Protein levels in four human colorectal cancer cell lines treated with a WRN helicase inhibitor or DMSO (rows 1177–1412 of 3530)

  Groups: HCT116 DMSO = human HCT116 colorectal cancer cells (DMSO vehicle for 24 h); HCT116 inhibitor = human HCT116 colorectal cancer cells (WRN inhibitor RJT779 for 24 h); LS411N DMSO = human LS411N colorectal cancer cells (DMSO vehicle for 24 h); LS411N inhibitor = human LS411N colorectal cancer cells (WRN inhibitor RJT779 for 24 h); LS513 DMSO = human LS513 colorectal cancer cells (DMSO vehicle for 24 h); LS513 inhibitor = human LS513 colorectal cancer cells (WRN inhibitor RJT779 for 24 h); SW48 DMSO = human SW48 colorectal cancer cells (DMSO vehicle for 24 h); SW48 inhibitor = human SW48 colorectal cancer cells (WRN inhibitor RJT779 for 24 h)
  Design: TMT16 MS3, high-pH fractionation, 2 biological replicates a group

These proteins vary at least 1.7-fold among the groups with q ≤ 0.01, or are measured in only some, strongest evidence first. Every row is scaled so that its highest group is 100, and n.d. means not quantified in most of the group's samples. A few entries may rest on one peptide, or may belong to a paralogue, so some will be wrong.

| Gene | Description | HCT116 DMSO | HCT116 inhibitor | LS411N DMSO | LS411N inhibitor | LS513 DMSO | LS513 inhibitor | SW48 DMSO | SW48 inhibitor |
| --- | --- | --- | --- | --- | --- | --- | --- | --- | --- |
| EEPD1 | Endonuclease/exonuclease/phosphatase family domain-containing protein 1 | 13 | 13 | 84 | 100 | 48 | 38 | 36 | 28 |
| PIP4K2A | Phosphatidylinositol 5-phosphate 4-kinase type-2 alpha | 100 | 96 | 27 | 38 | 28 | 27 | 31 | 36 |
| SLC1A1 | Excitatory amino acid transporter 3 | 26 | 24 | 12 | 20 | 92 | 100 | 45 | 40 |
| SCFD1 | Sec1 family domain-containing protein 1 | 49 | 48 | 29 | 25 | 67 | 67 | 99 | 100 |
| PSMC3IP | Homologous-pairing protein 2 homolog | 98 | 100 | 69 | 73 | 25 | 21 | 73 | 62 |
| MAP4K4 | Mitogen-activated protein kinase kinase kinase kinase 4 | 90 | 100 | 25 | 25 | 37 | 37 | 66 | 75 |
| PFKM | ATP-dependent 6-phosphofructokinase, muscle type | 58 | 60 | 100 | 97 | 34 | 34 | 93 | 98 |
| GCC2 | GRIP and coiled-coil domain-containing protein 2 | 30 | 29 | 25 | 29 | 94 | 100 | 55 | 47 |
| JADE1 | Protein Jade-1 | 100 | 81 | 44 | 43 | 16 | 14 | 82 | 61 |
| AKAP1 | A-kinase anchor protein 1, mitochondrial | 34 | 29 | 100 | 93 | 88 | 86 | 35 | 32 |
| TCEAL4 | Transcription elongation factor A protein-like 4 | 43 | 39 | 52 | 58 | 26 | 26 | 94 | 100 |
| RBM41 | RNA-binding protein 41 | 100 | 89 | 27 | 21 | 38 | 37 | 57 | 61 |
| GNPNAT1 | Glucosamine 6-phosphate N-acetyltransferase | 21 | 23 | 80 | 83 | 72 | 84 | 99 | 100 |
| RHBDD1 | Rhomboid-related protein 4 | 97 | 88 | 21 | 23 | 100 | 95 | 97 | 87 |
| SNX21 | Sorting nexin-21 | 46 | 52 | 46 | 48 | 19 | 20 | 76 | 100 |
| SAFB | Scaffold attachment factor B1 | 94 | 100 | 27 | 25 | 52 | 55 | 48 | 56 |
| ERLIN2 | Erlin-2 | 26 | 29 | 63 | 61 | 100 | 93 | 40 | 35 |
| ATG2B | Autophagy-related protein 2 homolog B | 22 | 21 | 45 | 49 | 41 | 45 | 100 | 99 |
| WBP4 | WW domain-binding protein 4 | 100 | 78 | 93 | 90 | 70 | 71 | 29 | 25 |
| RASA1 | Ras GTPase-activating protein 1 | 33 | 29 | 35 | 36 | 99 | 100 | 41 | 39 |
| TLN2 | Talin-2 | 30 | 28 | 51 | 48 | 93 | 100 | 55 | 57 |
| FARP2 | FERM, ARHGEF and pleckstrin domain-containing protein 2 | 68 | 66 | 28 | 34 | 94 | 100 | 93 | 84 |
| CK57091509 |  | 56 | 61 | 37 | 33 | 83 | 100 | 20 | 21 |
| HMOX1 | Heme oxygenase 1 | 92 | 100 | 24 | 23 | 47 | 39 | 25 | 29 |
| TPP2 | Tripeptidyl-peptidase 2 | 30 | 29 | 100 | 98 | 93 | 97 | 52 | 50 |
| TAF1C | TATA box-binding protein-associated factor RNA polymerase I subunit C | 95 | 100 | 45 | 41 | 27 | 28 | 76 | 80 |
| H1F0 |  | 100 | 93 | 17 | 16 | 36 | 31 | 40 | 33 |
| TNNT2 | Troponin T, cardiac muscle | 100 | 82 | 23 | 20 | 78 | 77 | 63 | 57 |
| ITM2B | Integral membrane protein 2B | 23 | 10 | 58 | 81 | 100 | 89 | 22 | 38 |
| RARS2 | Probable arginine--tRNA ligase, mitochondrial | 26 | 29 | 100 | 94 | 74 | 68 | 41 | 42 |
| CRB3 | Protein crumbs homolog 3 | 24 | 17 | 56 | 63 | 93 | 100 | 84 | 85 |
| ENPP5 | Ectonucleotide pyrophosphatase/phosphodiesterase family member 5 | 29 | 28 | 21 | 22 | 61 | 65 | 100 | 98 |
| PITPNM1 | Membrane-associated phosphatidylinositol transfer protein 1 | 85 | 100 | 23 | 35 | 89 | 93 | 49 | 53 |
| SLC4A2 | Anion exchange protein 2 | 53 | 45 | 100 | 73 | 19 | 17 | 77 | 89 |
| POMGNT2 | Protein O-linked-mannose beta-1,4-N-acetylglucosaminyltransferase 2 | 76 | 68 | 100 | 86 | 26 | 26 | 61 | 60 |
| PTBP3 | Polypyrimidine tract-binding protein 3 | 34 | 37 | 46 | 47 | 100 | 98 | 27 | 31 |
| SACS | Sacsin | 100 | 88 | 29 | 28 | 27 | 29 | 56 | 60 |
| RNASEH2B | Ribonuclease H2 subunit B | 29 | 25 | 100 | 89 | 65 | 66 | 85 | 79 |
| SUN2 | SUN domain-containing protein 2 | 34 | 39 | 32 | 28 | 41 | 35 | 100 | 81 |
| SMS | Spermine synthase | 81 | 77 | 100 | 99 | 38 | 38 | 33 | 31 |
| CCDC146 | Coiled-coil domain-containing protein 146 | 13 | 18 | 30 | 11 | 96 | 100 | 61 | 78 |
| RAI1 | Retinoic acid-induced protein 1 | 27 | 27 | 79 | 100 | 22 | 24 | 62 | 74 |
| DGLUCY | D-glutamate cyclase, mitochondrial | 35 | 35 | 33 | 34 | 28 | 26 | 92 | 100 |
| ZBED4 | Zinc finger BED domain-containing protein 4 | 25 | 30 | 100 | 98 | 28 | 26 | 32 | 37 |
| HEXIM1 | Protein HEXIM1 | 69 | 70 | 45 | 52 | 26 | 26 | 78 | 100 |
| PEBP1 | Phosphatidylethanolamine-binding protein 1 | 60 | 66 | 76 | 74 | 29 | 28 | 100 | 91 |
| SUOX | Sulfite oxidase, mitochondrial | 69 | 100 | 37 | 51 | 13 | 11 | 18 | 20 |
| SIAE | Sialate O-acetylesterase | 21 | 26 | 31 | 49 | 100 | 91 | 24 | 23 |
| RNF170 | E3 ubiquitin-protein ligase RNF170 | 31 | 29 | 33 | 35 | 92 | 100 | 52 | 56 |
| TRIM16 | Tripartite motif-containing protein 16 | 25 | 20 | 50 | 54 | 96 | 100 | 31 | 30 |
| ACYP1 | Acylphosphatase-1 | 37 | 93 | 100 | 67 | 55 | 12 | 22 | 80 |
| CSPG4 | Chondroitin sulfate proteoglycan 4 | 77 | 100 | 22 | 20 | 19 | 29 | 22 | 29 |
| ALKBH5 | RNA demethylase ALKBH5 | 48 | 50 | 50 | 55 | 28 | 32 | 94 | 100 |
| USP40 | Ubiquitin carboxyl-terminal hydrolase 40 | 86 | 77 | 29 | 36 | 100 | 97 | 39 | 48 |
| PKIB | cAMP-dependent protein kinase inhibitor beta | 84 | 100 | 31 | 35 | 67 | 96 | 27 | 18 |
| JMJD6 | Bifunctional arginine demethylase and lysyl-hydroxylase JMJD6 | 96 | 100 | 53 | 48 | 27 | 30 | 54 | 55 |
| GALT | Galactose-1-phosphate uridylyltransferase | 36 | 44 | 57 | 38 | 100 | 96 | 25 | 16 |
| DBNL | Drebrin-like protein | 48 | 58 | 29 | 36 | 100 | 93 | 80 | 93 |
| CAMK2D | Calcium/calmodulin-dependent protein kinase type II subunit delta | 94 | 100 | 55 | 63 | 79 | 77 | 27 | 26 |
| CROCC | Rootletin | 100 | 87 | 46 | 41 | 28 | 16 | 64 | 72 |
| ARHGEF1 | Rho guanine nucleotide exchange factor 1 | 69 | 69 | 27 | 24 | 93 | 95 | 96 | 100 |
| ADA | Adenosine deaminase | 83 | 100 | 32 | 33 | 17 | 21 | 58 | 76 |
| LDLRAP1 | Low density lipoprotein receptor adapter protein 1 | 56 | 85 | 18 | 21 | 100 | 83 | 73 | 91 |
| DTNB | Dystrobrevin beta | 78 | 100 | 84 | 88 | 21 | 22 | 75 | 78 |
| GDAP1 | Ganglioside-induced differentiation-associated protein 1 | 78 | 100 | 58 | 58 | 23 | 17 | 63 | 47 |
| JPH1 | Junctophilin-1 | 43 | 39 | 58 | 55 | 94 | 100 | 25 | 23 |
| CARMIL1 | F-actin-uncapping protein LRRC16A | 29 | 30 | 100 | 90 | 53 | 56 | 40 | 38 |
| RAB11FIP5 | Rab11 family-interacting protein 5 | 75 | 72 | 38 | 38 | 30 | 35 | 100 | 93 |
| XPO4 | Exportin-4 | 40 | 35 | 81 | 100 | 80 | 88 | 26 | 23 |
| PHC3 | Polyhomeotic-like protein 3 | 81 | 80 | 94 | 85 | 27 | 38 | 100 | 98 |
| LMNA | Prelamin-A/C | 31 | 37 | 26 | 28 | 97 | 100 | 70 | 85 |
| ACP6 | Lysophosphatidic acid phosphatase type 6 | 14 | 15 | 63 | 77 | 100 | 96 | 59 | 45 |
| MOGS | Mannosyl-oligosaccharide glucosidase | 69 | 70 | 100 | 96 | 63 | 61 | 29 | 26 |
| AIF1L | Allograft inflammatory factor 1-like | 29 | 28 | 28 | 30 | 32 | 31 | 100 | 92 |
| RAD54B | DNA repair and recombination protein RAD54B | 56 | 61 | 86 | 100 | 15 | 14 | 22 | 19 |
| PTGR1 | Prostaglandin reductase 1 | 100 | 96 | 30 | 39 | 81 | 69 | 88 | 84 |
| SH3BP2 | SH3 domain-binding protein 2 | 35 | 29 | 18 | 24 | 51 | 61 | 86 | 100 |
| FERMT1 | Fermitin family homolog 1 | 26 | 29 | 77 | 100 | 44 | 46 | 68 | 79 |
| ITPK1 | Inositol-tetrakisphosphate 1-kinase | 28 | 27 | 35 | 35 | 47 | 48 | 85 | 100 |
| STX3 | Syntaxin-3 | 28 | 29 | 62 | 64 | 99 | 100 | 38 | 35 |
| USP22 | Ubiquitin carboxyl-terminal hydrolase 22 | 55 | 53 | 81 | 100 | 33 | 22 | 51 | 44 |
| PCSK9 | Proprotein convertase subtilisin/kexin type 9 | 15 | 22 | 71 | 60 | 37 | 33 | 88 | 100 |
| TMEM132B | Transmembrane protein 132B | 16 | 18 | 69 | 100 | 47 | 40 | 13 | 11 |
| CHD3 | Chromodomain-helicase-DNA-binding protein 3 | 42 | 47 | 72 | 100 | 28 | 21 | 42 | 38 |
| PDZD11 | PDZ domain-containing protein 11 | 30 | 38 | 100 | 95 | 56 | 55 | 25 | 27 |
| EML2 | Echinoderm microtubule-associated protein-like 2 | 52 | 53 | 27 | 27 | 100 | 99 | 27 | 34 |
| BICD2 | Protein bicaudal D homolog 2 | 100 | 98 | 30 | 26 | 30 | 30 | 47 | 52 |
| PDK3 | [Pyruvate dehydrogenase (acetyl-transferring)] kinase isozyme 3, mitochondrial | 36 | 37 | 77 | 86 | 35 | 32 | 96 | 100 |
| TMEM102 | Transmembrane protein 102 | 18 | 15 | 63 | 68 | 84 | 100 | 31 | 23 |
| GATAD1 | GATA zinc finger domain-containing protein 1 | 63 | 65 | 100 | 86 | 23 | 51 | 91 | 97 |
| DSCC1 | Sister chromatid cohesion protein DCC1 | 100 | 99 | 55 | 44 | 30 | 28 | 46 | 41 |
| RABEP2 | Rab GTPase-binding effector protein 2 | 29 | 37 | 62 | 49 | 84 | 95 | 97 | 100 |
| BSPRY | B box and SPRY domain-containing protein | 33 | 28 | 37 | 40 | 100 | 92 | 22 | 22 |
| PURB | Transcriptional regulator protein Pur-beta | 27 | 27 | 66 | 61 | 64 | 69 | 90 | 100 |
| BRD2 | Bromodomain-containing protein 2 | 100 | 94 | 55 | 52 | 30 | 28 | 72 | 76 |
| PPP1R9B | Neurabin-2 | 91 | 100 | 26 | 29 | 30 | 30 | 52 | 51 |
| NFIC | Nuclear factor 1 C-type | 78 | 81 | 75 | 71 | 26 | 28 | 99 | 100 |
| MAP2K7 | Dual specificity mitogen-activated protein kinase kinase 7 | 100 | 93 | 52 | 57 | 98 | 100 | 27 | 27 |
| COG4 | Conserved oligomeric Golgi complex subunit 4 | 44 | 44 | 41 | 41 | 100 | 96 | 36 | 35 |
| SLC25A15 | Mitochondrial ornithine transporter 1 | 30 | 32 | 81 | 79 | 100 | 96 | 35 | 36 |
| RBIS | Ribosomal biogenesis factor | 55 | 49 | 71 | 67 | 100 | 93 | 18 | 20 |
| RBFA | Putative ribosome-binding factor A, mitochondrial | 77 | 80 | 23 | 28 | 100 | 83 | 74 | 74 |
| TMEM237 | Transmembrane protein 237 | 58 | 49 | 24 | 39 | 13 | 13 | 100 | 77 |
| SEC11C | Signal peptidase complex catalytic subunit SEC11C | 25 | 32 | 14 | 24 | 75 | 78 | 100 | 89 |
| ACADM | Medium-chain specific acyl-CoA dehydrogenase, mitochondrial | 66 | 66 | 52 | 51 | 100 | 90 | 29 | 26 |
| DHRS2 | Dehydrogenase/reductase SDR family member 2, mitochondrial | 20 | 24 | 43 | 60 | 26 | 14 | 100 | 83 |
| NUCB2 | Nucleobindin-2 | 42 | 45 | 100 | 77 | 24 | 25 | 83 | 83 |
| EXOC6B | Exocyst complex component 6B | 72 | 86 | 27 | 28 | 55 | 55 | 88 | 100 |
| PDS5B | Sister chromatid cohesion protein PDS5 homolog B | 39 | 39 | 100 | 100 | 66 | 65 | 39 | 34 |
| ULBP3 | UL16-binding protein 3 | 62 | 59 | 51 | 42 | 17 | 18 | 100 | 85 |
| PTK2B | Protein-tyrosine kinase 2-beta | 21 | 15 | 29 | 31 | 100 | 96 | 15 | 15 |
| NIPSNAP2 | Protein NipSnap homolog 2 | 20 | 19 | 75 | 100 | 46 | 44 | 73 | 67 |
| ZNF462 | Zinc finger protein 462 | 73 | 75 | 100 | 100 | n.d. | 14 | 37 | 64 |
| LRCH3 | DISP complex protein LRCH3 | 100 | 97 | 62 | 51 | 19 | 18 | 45 | 40 |
| DAGLA | Diacylglycerol lipase-alpha | 20 | 18 | 100 | 84 | 68 | 77 | 76 | 78 |
| PRKACA | cAMP-dependent protein kinase catalytic subunit alpha | 54 | 38 | 11 | 27 | 56 | 70 | 100 | 70 |
| WASHC3 | WASH complex subunit 3 | 32 | 31 | 74 | 85 | 93 | 100 | 51 | 48 |
| ATP9A | Probable phospholipid-transporting ATPase IIA | 63 | 70 | 36 | 50 | 27 | 17 | 100 | 65 |
| CD68 | Macrosialin | 16 | 21 | 50 | 48 | 98 | 100 | 28 | 44 |
| SCRN3 | Secernin-3 | 29 | 21 | 25 | 38 | 100 | 96 | 57 | 69 |
| MTHFR | Methylenetetrahydrofolate reductase (NADPH) | 25 | 18 | 35 | 47 | 100 | 96 | 43 | 26 |
| KCNAB2 | Voltage-gated potassium channel subunit beta-2 | 24 | 27 | 54 | 55 | 63 | 58 | 93 | 100 |
| RHOB | Rho-related GTP-binding protein RhoB | 43 | 30 | 14 | 16 | 100 | 91 | 57 | 42 |
| B4GAT1 | Beta-1,4-glucuronyltransferase 1 | 16 | 22 | 44 | 47 | 100 | 79 | 68 | 72 |
| SEL1L3 | Protein sel-1 homolog 3 | 54 | 55 | 100 | 91 | 71 | 59 | 23 | 15 |
| SH2D3A | SH2 domain-containing protein 3A | 55 | 50 | 16 | 28 | 100 | 91 | 43 | 37 |
| MIPEP | Mitochondrial intermediate peptidase | 30 | 31 | 71 | 77 | 100 | 95 | 66 | 71 |
| NUFIP1 | FMR1-interacting protein NUFIP1 | 88 | 100 | 31 | 23 | 96 | 87 | 43 | 46 |
| JAK1 | Tyrosine-protein kinase JAK1 | 34 | 22 | 45 | 69 | 100 | 96 | 57 | 40 |
| EPHX1 | Epoxide hydrolase 1 | 22 | 21 | 33 | 38 | 36 | 29 | 100 | 73 |
| CTSS | Cathepsin S | 25 | 26 | 32 | 39 | 100 | 99 | 29 | 22 |
| COLGALT1 | Procollagen galactosyltransferase 1 | 98 | 100 | 33 | 32 | 68 | 73 | 78 | 77 |
| RTN3 | Reticulon-3 | 32 | 24 | 71 | 67 | 74 | 65 | 100 | 79 |
| GMIP | GEM-interacting protein | 18 | 39 | 54 | 45 | 100 | 90 | 64 | 75 |
| HDDC3 | Guanosine-3',5'-bis(diphosphate) 3'-pyrophosphohydrolase MESH1 | 28 | 27 | 100 | 94 | 74 | 75 | 28 | 29 |
| ARAP2 | Arf-GAP with Rho-GAP domain, ANK repeat and PH domain-containing protein 2 | 17 | 22 | 22 | 31 | 100 | 99 | 24 | 36 |
| PGPEP1 | Pyroglutamyl-peptidase 1 | 17 | 17 | 19 | 20 | 97 | 100 | 25 | 35 |
| AKAP8L | A-kinase anchor protein 8-like | 100 | 96 | 34 | 37 | 26 | 27 | 54 | 51 |
| SMPD4 | Sphingomyelin phosphodiesterase 4 | 87 | 88 | 32 | 33 | 70 | 72 | 100 | 97 |
| ALG11 | GDP-Man:Man(3)GlcNAc(2)-PP-Dol alpha-1,2-mannosyltransferase | 26 | 23 | 80 | 78 | 100 | 90 | 52 | 44 |
| IKBIP | Inhibitor of nuclear factor kappa-B kinase-interacting protein | 83 | 100 | 38 | 43 | 18 | 21 | 21 | 36 |
| COX18 | Cytochrome c oxidase assembly protein COX18, mitochondrial | 35 | 25 | 78 | 70 | 100 | 96 | 86 | 95 |
| POMK | Protein O-mannose kinase | 100 | 92 | 54 | 48 | 40 | 28 | 72 | 67 |
| NHLRC3 | NHL repeat-containing protein 3 | 16 | 20 | 36 | 53 | 100 | 99 | 43 | 46 |
| PEX5 | Peroxisomal targeting signal 1 receptor | 30 | 30 | 97 | 100 | 39 | 39 | 35 | 35 |
| TMX2 | Thioredoxin-related transmembrane protein 2 | 31 | 33 | 38 | 43 | 88 | 100 | 28 | 19 |
| CD59 | CD59 glycoprotein | 36 | 29 | 100 | 65 | 36 | 31 | 85 | 68 |
| PSIP1 | PC4 and SFRS1-interacting protein | 82 | 74 | 100 | 87 | 21 | 24 | 72 | 63 |
| SCYL3 | Protein-associating with the carboxyl-terminal domain of ezrin | 22 | 37 | 47 | 34 | 99 | 100 | 44 | 55 |
| MCEE | Methylmalonyl-CoA epimerase, mitochondrial | 23 | 24 | 43 | 39 | 99 | 100 | 58 | 63 |
| KIF16B | Kinesin-like protein KIF16B | 17 | 16 | 83 | 53 | 100 | 92 | 71 | 60 |
| GNL2 | Nucleolar GTP-binding protein 2 | 99 | 100 | 72 | 68 | 79 | 82 | 36 | 33 |
| SOX13 | Transcription factor SOX-13 | 38 | 38 | 100 | 95 | 80 | 78 | 24 | 24 |
| THNSL1 | Threonine synthase-like 1 | 32 | 29 | 99 | 100 | 54 | 45 | 53 | 53 |
| HSPA2 | Heat shock-related 70 kDa protein 2 | 31 | 23 | 40 | 33 | 92 | 100 | 69 | 67 |
| UBE2E2 | Ubiquitin-conjugating enzyme E2 E2 | 70 | 60 | 20 | 18 | 82 | 100 | 21 | 27 |
| VWA8 | von Willebrand factor A domain-containing protein 8 | 33 | 32 | 93 | 94 | 93 | 100 | 73 | 75 |
| NAV1 | Neuron navigator 1 | 92 | 100 | 54 | 50 | 66 | 59 | 28 | 31 |
| DOCK5 | Dedicator of cytokinesis protein 5 | 62 | 58 | 27 | 29 | 48 | 47 | 100 | 89 |
| TMEM167B | Protein kish-B | 13 | 15 | 20 | 67 | 100 | 95 | 15 | 27 |
| SYTL1 | Synaptotagmin-like protein 1 | 15 | 22 | 36 | 28 | 43 | 40 | 81 | 100 |
| SLC43A2 | Large neutral amino acids transporter small subunit 4 | 48 | 51 | 55 | 46 | 100 | 90 | 23 | 22 |
| NMNAT3 | Nicotinamide/nicotinic acid mononucleotide adenylyltransferase 3 | 26 | 36 | 100 | 92 | 91 | 91 | 87 | 95 |
| ZNF639 | Zinc finger protein 639 | 100 | 95 | 45 | 46 | 48 | 51 | 24 | 37 |
| CHN1 | N-chimaerin | 16 | 37 | 58 | 58 | 12 | 13 | 100 | 83 |
| CDC42EP1 | Cdc42 effector protein 1 | 42 | 43 | 98 | 100 | 60 | 68 | 25 | 26 |
| MTA1 | Metastasis-associated protein MTA1 | 97 | 100 | 30 | 33 | 33 | 32 | 72 | 75 |
| CEBPA | CCAAT/enhancer-binding protein alpha | 27 | 33 | 100 | 85 | 60 | 47 | 83 | 90 |
| MDP1 | Magnesium-dependent phosphatase 1 | 47 | 47 | 95 | 100 | 15 | 15 | 50 | 54 |
| RIT1 | GTP-binding protein Rit1 | n.d. | 19 | 48 | 33 | 87 | 100 | 18 | 15 |
| SLC7A2 | Cationic amino acid transporter 2 | 79 | 79 | 87 | 67 | 27 | 39 | 92 | 100 |
| HMGB3 | High mobility group protein B3 | 65 | 62 | 100 | 98 | 37 | 33 | 83 | 79 |
| HSD3B1 | 3 beta-hydroxysteroid dehydrogenase/Delta 5-->4-isomerase type 1 | n.d. | n.d. | n.d. | 13 | 78 | 100 | n.d. | n.d. |
| DMPK | Myotonin-protein kinase | 18 | 31 | 97 | 100 | 75 | 70 | 82 | 91 |
| DVL1 | Segment polarity protein dishevelled homolog DVL-1 | 90 | 100 | 14 | 16 | 55 | 39 | 40 | 39 |
| HMMR | Hyaluronan mediated motility receptor | 30 | 49 | 58 | 100 | 16 | 15 | 11 | 14 |
| SEC16A | Protein transport protein Sec16A | 35 | 36 | 64 | 61 | 100 | 96 | 70 | 76 |
| POGLUT2 | Protein O-glucosyltransferase 2 | 72 | 100 | 100 | 98 | 16 | 28 | 55 | 64 |
| NIBAN2 | Protein Niban 2 | 43 | 40 | 29 | 29 | 100 | 96 | 86 | 97 |
| PKN1 | Serine/threonine-protein kinase N1 | 95 | 100 | 51 | 48 | 26 | 32 | 72 | 69 |
| ZKSCAN8 | Zinc finger protein with KRAB and SCAN domains 8 | 88 | 100 | 83 | 64 | 31 | 19 | 77 | 82 |
| SLC4A1AP | Kanadaptin | 93 | 100 | 55 | 53 | 31 | 31 | 80 | 91 |
| AGFG2 | Arf-GAP domain and FG repeat-containing protein 2 | 23 | 22 | 99 | 100 | 56 | 50 | 46 | 52 |
| ALG1 | Chitobiosyldiphosphodolichol beta-mannosyltransferase | 36 | 31 | 58 | 60 | 100 | 90 | 73 | 65 |
| MYL6 | Myosin light polypeptide 6 | 52 | 55 | 33 | 31 | 99 | 100 | 52 | 54 |
| CAPN2 | Calpain-2 catalytic subunit | 91 | 91 | 35 | 36 | 100 | 91 | 40 | 36 |
| FBXL8 | F-box/LRR-repeat protein 8 | 23 | 12 | 29 | 20 | 100 | 100 | 77 | 79 |
| MRE11 | Double-strand break repair protein MRE11 | 29 | 29 | 38 | 31 | 100 | 96 | 46 | 53 |
| SLC44A2 | Choline transporter-like protein 2 | 30 | 35 | 32 | 27 | 42 | 45 | 100 | 87 |
| TFB1M | Dimethyladenosine transferase 1, mitochondrial | 100 | 99 | 69 | 62 | 71 | 66 | 31 | 28 |
| NUDT2 | Bis(5'-nucleosyl)-tetraphosphatase [asymmetrical] | 45 | 44 | 23 | 29 | 97 | 100 | 28 | 24 |
| PDLIM5 | PDZ and LIM domain protein 5 | 100 | 100 | 26 | 26 | 88 | 89 | 72 | 68 |
| ATG2A | Autophagy-related protein 2 homolog A | 30 | 27 | 79 | 86 | 89 | 93 | 100 | 80 |
| CELF2 | CUGBP Elav-like family member 2 | n.d. | n.d. | n.d. | 15 | 92 | 100 | 19 | 28 |
| GPC1 | Glypican-1 | 78 | 100 | 86 | 72 | 13 | 17 | 49 | 51 |
| METTL9 | Protein-L-histidine N-pros-methyltransferase | 25 | 28 | 61 | 67 | 87 | 100 | 73 | 65 |
| CDCA3 | Cell division cycle-associated protein 3 | 45 | 55 | 74 | 100 | 20 | 27 | 36 | 39 |
| NANS | N-acetylneuraminate-9-phosphate synthase | 60 | 61 | 31 | 33 | 99 | 100 | 84 | 94 |
| PNPO | Pyridoxine-5'-phosphate oxidase | 62 | 51 | 86 | 100 | 58 | 16 | 74 | 79 |
| DDAH2 | Putative hydrolase DDAH2 | 21 | 20 | 53 | 52 | 30 | 25 | 97 | 100 |
| GFPT1 | Glutamine--fructose-6-phosphate aminotransferase [isomerizing] 1 | 32 | 27 | 33 | 44 | 97 | 100 | 57 | 51 |
| YLPM1 | YLP motif-containing protein 1 | 91 | 88 | 75 | 70 | 34 | 36 | 100 | 100 |
| CBX2 | Chromobox protein homolog 2 | 100 | 100 | 57 | 53 | 16 | 30 | 74 | 53 |
| SDHAF2 | Succinate dehydrogenase assembly factor 2, mitochondrial | 18 | 18 | 84 | 100 | 84 | 69 | 32 | 28 |
| ZNF579 | Zinc finger protein 579 | 98 | 100 | 30 | 26 | 14 | 13 | 21 | 26 |
| NADSYN1 | Glutamine-dependent NAD(+) synthetase | 23 | 26 | 100 | 93 | 90 | 88 | 41 | 48 |
| H2AFY |  | 27 | 24 | 65 | 52 | 100 | 97 | 44 | 39 |
| GPR180 | Integral membrane protein GPR180 | 55 | 36 | 100 | 83 | 59 | 65 | 18 | 25 |
| HELZ | Probable helicase with zinc finger domain | 90 | 100 | 33 | 35 | 43 | 44 | 55 | 63 |
| SMG9 | Nonsense-mediated mRNA decay factor SMG9 | 81 | 73 | 52 | 14 | 84 | 100 | 78 | 78 |
| VPS13A | Intermembrane lipid transfer protein VPS13A | 27 | 32 | 36 | 39 | 92 | 100 | 74 | 74 |
| HERPUD1 | Homocysteine-responsive endoplasmic reticulum-resident ubiquitin-like domain member 1 protein | 39 | 33 | 100 | 92 | 25 | 25 | 35 | 30 |
| ATP1A1 | Sodium/potassium-transporting ATPase subunit alpha-1 | 40 | 38 | 57 | 57 | 100 | 95 | 33 | 30 |
| GLB1 | Beta-galactosidase | 24 | 26 | 75 | 79 | 100 | 100 | 63 | 65 |
| LAMC2 | Laminin subunit gamma-2 | 35 | 40 | 26 | 34 | 75 | 75 | 67 | 100 |
| STX10 | Syntaxin-10 | 100 | 92 | 27 | 28 | 62 | 48 | 81 | 81 |
| MTR | Methionine synthase | 99 | 100 | 25 | 21 | 70 | 63 | 47 | 52 |
| MFGE8 | Lactadherin | 35 | 28 | 35 | 37 | 35 | 30 | 91 | 100 |
| TARS |  | 92 | 88 | 100 | 84 | 66 | 62 | 36 | 31 |
| NAPG | Gamma-soluble NSF attachment protein | 32 | 36 | 96 | 76 | 88 | 87 | 100 | 94 |
| EFNB2 | Ephrin-B2 | 53 | 42 | 20 | 23 | 89 | 89 | 100 | 96 |
| RABGAP1 | Rab GTPase-activating protein 1 | 37 | 29 | 61 | 60 | 100 | 99 | 60 | 50 |
| ASNS | Asparagine synthetase [glutamine-hydrolyzing] | 93 | 71 | 97 | 100 | 27 | 27 | 39 | 31 |
| PPT1 | Palmitoyl-protein thioesterase 1 | 32 | 25 | 59 | 81 | 99 | 100 | 61 | 53 |
| SRPRA | Signal recognition particle receptor subunit alpha | 83 | 78 | 100 | 98 | 82 | 81 | 33 | 34 |
| SDF2 | Stromal cell-derived factor 2 | 50 | 51 | 100 | 94 | 52 | 43 | 18 | n.d. |
| MAPKAPK2 | MAP kinase-activated protein kinase 2 | 55 | 67 | 26 | 17 | 100 | 91 | 53 | 56 |
| GK5 | Glycerol kinase 5 | 30 | 22 | 99 | 100 | 98 | 90 | 44 | 38 |
| AARS |  | 87 | 78 | 93 | 100 | 30 | 31 | 77 | 65 |
| TEX30 | Testis-expressed protein 30 | 100 | 87 | 72 | 63 | 22 | 32 | 27 | 21 |
| TUFT1 | Tuftelin | 31 | 32 | 44 | 39 | 100 | 86 | 27 | 21 |
| ADI1 | Acireductone dioxygenase | 35 | 35 | 100 | 83 | 24 | 26 | 35 | 33 |
| ABHD10 | Palmitoyl-protein thioesterase ABHD10, mitochondrial | 100 | 99 | 19 | 26 | 27 | 27 | 38 | 32 |
| MGST3 | Glutathione S-transferase 3, mitochondrial | 17 | 28 | 34 | 38 | 78 | 100 | 38 | 47 |
| POLRMT | DNA-directed RNA polymerase, mitochondrial | 100 | 98 | 73 | 72 | 23 | 22 | 23 | 23 |
| FUCA1 | Tissue alpha-L-fucosidase | 26 | 30 | 51 | 60 | 93 | 100 | 77 | 85 |